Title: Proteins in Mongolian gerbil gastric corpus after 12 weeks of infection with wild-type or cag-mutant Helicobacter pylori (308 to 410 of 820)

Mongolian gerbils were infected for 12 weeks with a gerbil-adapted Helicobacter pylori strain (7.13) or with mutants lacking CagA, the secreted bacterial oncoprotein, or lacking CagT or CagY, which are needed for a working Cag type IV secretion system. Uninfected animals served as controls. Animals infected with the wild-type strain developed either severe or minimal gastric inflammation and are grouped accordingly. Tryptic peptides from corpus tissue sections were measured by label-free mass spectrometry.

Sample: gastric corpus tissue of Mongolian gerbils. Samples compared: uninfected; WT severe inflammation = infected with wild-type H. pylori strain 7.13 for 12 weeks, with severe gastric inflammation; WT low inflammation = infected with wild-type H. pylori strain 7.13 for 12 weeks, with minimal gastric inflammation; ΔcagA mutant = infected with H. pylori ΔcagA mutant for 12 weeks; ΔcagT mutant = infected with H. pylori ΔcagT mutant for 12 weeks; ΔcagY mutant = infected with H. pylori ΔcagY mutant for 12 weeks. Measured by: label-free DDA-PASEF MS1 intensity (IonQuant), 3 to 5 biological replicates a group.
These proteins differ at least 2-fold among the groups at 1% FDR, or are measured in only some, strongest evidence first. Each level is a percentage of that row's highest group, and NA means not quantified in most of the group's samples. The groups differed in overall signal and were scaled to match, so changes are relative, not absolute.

gene_or_accession,protein_name,uninfected,WT severe inflammation,WT low inflammation,ΔcagA mutant,ΔcagT mutant,ΔcagY mutant
XP_021494959.1,pore membrane glycoprotein 210,NA,100,58,NA,NA,15
XP_021499448.1,enhancer-binding factor 3 isoform X1,19,100,50,15,44,58
XP_021484535.1,partial,16,100,13,NA,NA,21
XP_021507913.1,proteasome non-ATPase regulatory subunit 6,41,100,43,29,46,36
XP_021505579.1,FAM3D isoform X1,27,100,27,32,27,24
XP_021490278.1,triad nucleotide-binding protein 1,90,31,100,78,96,98
XP_021506135.1,reductase 1,100,22,94,86,90,96
XP_021503790.1,long-chain specific acyl-CoA dehydrogenase,92,31,100,97,91,64
XP_021518269.1,isoform X1,53,20,100,72,97,83
XP_021490901.1,exchange regulatory cofactor NHE-RF1,100,22,63,78,86,93
XP_021512752.1,complex subunit epsilon-1 isoform X1,17,100,18,16,19,14
XP_021507239.1,purine biosynthesis protein PURH,36,100,35,34,40,38
XP_021482535.1,adenosyltransferase 2 subunit beta isoform X2,25,100,30,30,28,23
XP_021495889.1,recombination DNA repair protein 1 homolog,24,100,27,NA,NA,21
XP_021498024.1,kDa heat shock protein,79,31,91,100,75,61
XP_021514186.1,hydratase,98,20,87,100,80,75
XP_021506438.1,ligase 1 isoform X1,29,15,88,40,85,100
XP_021492895.1,,19,100,28,25,24,36
XP_021489913.1,phosphotransferase AK3,83,32,83,100,78,69
XP_021504556.1,dioxygenase domain-containing protein 1 isoform X1,97,24,94,67,83,100
XP_021501164.1,synthase subunit alpha,97,28,100,96,85,65
XP_021514222.1,kinase receptor-associated protein,14,100,28,NA,24,24
XP_021514441.1,[Meriones unguiculatus],96,38,87,96,100,92
XP_021512463.1,proton ATPase catalytic subunit A,23,100,35,32,43,32
XP_021495671.1,protein C6orf132 homolog,51,15,53,27,53,100
XP_021500406.1,protein 2 isoform X1,29,100,36,NA,30,25
XP_021499319.1,protein 1 subunit beta,41,100,45,38,44,38
XP_021492180.1,small nuclear ribonucleoprotein 40 kDa protein,29,100,NA,18,NA,21
XP_021485845.1,cis-trans isomerase FKBP5,19,100,34,19,15,24
XP_021488839.1,dehydrogenase family member 10,78,24,100,78,90,59
XP_021488026.1,synthase,11,100,13,12,18,13
XP_021489992.1,subunit alpha-1,NA,100,19,NA,NA,NA
XP_021488759.1,protein homolog 2,50,22,100,69,65,86
XP_021494005.1,alpha-1(V) chain isoform X1,83,27,68,100,85,77
XP_021488228.1,VAC14 homolog,NA,100,27,NA,NA,21
XP_021504604.1,triad nucleotide-binding protein 3,83,32,66,100,76,93
XP_021488414.1,b-c1 complex subunit 9,84,24,75,100,82,76
XP_021508229.1,emp24 domain-containing protein 7,22,100,22,34,28,26
XP_021497224.1,aminotransferase,92,33,92,100,87,72
XP_021510821.1,antiviral-signaling protein,85,34,73,60,78,100
XP_021515768.1,RNA helicase DDX18,NA,100,27,NA,36,16
XP_021500354.1,aminotransferase 2 isoform X1,82,16,91,62,100,72
XP_021513849.1,dehydrogenase [ubiquinone] 1 beta subcomplex subunit 6,91,33,88,97,100,87
XP_021487952.1,homolog subfamily B member 1,27,100,40,42,46,51
XP_021507972.1,NDRG2 isoform X2,100,25,99,66,99,84
XP_021519337.1,ubiquitin-protein ligase HUWE1 isoform X1,21,100,30,25,28,23
XP_021486868.1,synthetase family member 3,59,17,84,NA,100,81
XP_021487345.1,S-transferase Mu 7,75,15,81,73,100,89
XP_021493766.1,galactosyltransferase 1,24,100,36,21,26,28
XP_021500452.1,dehydrogenase [ubiquinone] 1 beta subcomplex subunit 10,76,30,96,69,100,80
XP_021503759.1,subunit beta type-4,39,100,28,37,40,35
XP_021488044.1,dehydrogenase,41,100,29,39,35,32
XP_021515430.1,cassette sub-family F member 2,20,100,30,NA,36,24
XP_021496502.1,kinase C and casein kinase substrate in neurons protein 3 isoform X1,97,26,100,68,99,99
XP_021489573.1,isoform X1,46,100,38,42,39,33
XP_021508391.1,coenzyme A transferase 1,82,22,96,62,100,53
XP_021483554.1,carboxyl-terminal hydrolase 47 isoform X1,33,100,35,NA,27,13
XP_021501889.1,inhibitor isoform X1,NA,100,23,NA,NA,NA
XP_021487104.1,dehydrogenase [ubiquinone] flavoprotein subunit,91,30,74,100,95,72
XP_021496355.1,6-dehydrogenase,17,100,18,NA,22,30
XP_021499010.1,family homolog 2 isoform X1,88,25,93,100,100,90
XP_021518853.1,cis-trans isomerase F,100,32,87,88,83,93
XP_021488478.1,dehydrogenase,95,25,100,85,94,59
XP_021491939.1,protein 70 isoform X1,18,100,24,19,33,29
XP_021497239.1,transcription complex subunit 1 isoform X1,NA,100,17,NA,NA,NA
XP_021510005.1,uridylyltransferase isoform X1,41,100,39,35,40,36
XP_021519038.1,ribosomal protein L41,98,20,95,79,86,100
XP_021501154.1,domain-containing protein 93,25,100,59,NA,35,20
XP_021486956.1,enzyme isoform X2,30,100,27,29,24,24
XP_021482561.1,carrier protein,83,30,71,100,92,75
XP_021493576.1,synthase subunit g,91,35,98,87,100,92
XP_021516418.1,zone protein-like,33,100,21,15,28,29
XP_021494961.1,10-formyltetrahydrofolate dehydrogenase,83,NA,100,22,87,51
XP_021494126.1,factor p65,NA,100,NA,NA,NA,18
XP_021503417.1,isoform X1,30,100,30,22,28,24
XP_021494852.1,protein V,79,31,84,74,80,100
XP_021503461.1,membrane protein 1 isoform X1,43,100,38,30,35,30
XP_021517551.1,isoform X1,42,100,31,27,29,31
XP_021485657.1,,NA,100,13,NA,NA,14
XP_021488395.1,NipSnap homolog 1,70,22,69,100,72,55
XP_021487874.1,of mRNA-decapping protein 4 isoform X1,22,100,34,13,19,25
XP_021495069.1,protein 87A isoform X1,NA,100,17,NA,NA,14
XP_021487705.1,dehydrogenase,100,23,83,52,72,55
XP_021484703.1,adhesion kinase 1 isoform X8,19,100,39,NA,NA,35
XP_021504449.1,non-specific dipeptidase,40,100,37,36,42,42
XP_021513183.1,dehydrogenase [ubiquinone] 1 alpha subcomplex assembly factor 4,100,27,79,77,84,67
XP_021510286.1,reticulum calcium ATPase 3,23,100,13,25,NA,NA
XP_021510164.1,component C9,NA,100,NA,NA,NA,14
XP_021489950.1,protease regulatory subunit 8,48,100,44,45,43,31
XP_021516500.1,complex subunit MIC26,100,32,91,80,92,76
XP_021514867.1,aminotransferase 1,100,25,68,58,81,53
XP_021518531.1,complex subunit Mic25-like,64,23,85,70,60,100
XP_021520309.1,and FYVE domain-containing protein 1 isoform X1,NA,100,21,NA,NA,NA
XP_021504511.1,small nuclear ribonucleoprotein Prp4,21,100,27,NA,15,34
XP_021493105.1,acid synthase,18,100,25,31,27,19
XP_021489974.1,RNA helicase DDX42,26,100,38,20,14,31
XP_021505970.1,carboxylase,77,21,100,72,91,76
XP_021485436.1,17-beta-dehydrogenase 8,100,25,87,76,82,64
XP_021491468.1,beta-4 isoform X2,21,100,21,31,23,20
XP_021511232.1,resident protein GCP60,24,100,34,19,22,30
XP_021501899.1,transmembrane protein 3,20,100,34,NA,17,24
XP_021510364.1,glucosidase,21,100,50,36,50,44
XP_021516196.1,protein 4,49,100,45,52,44,38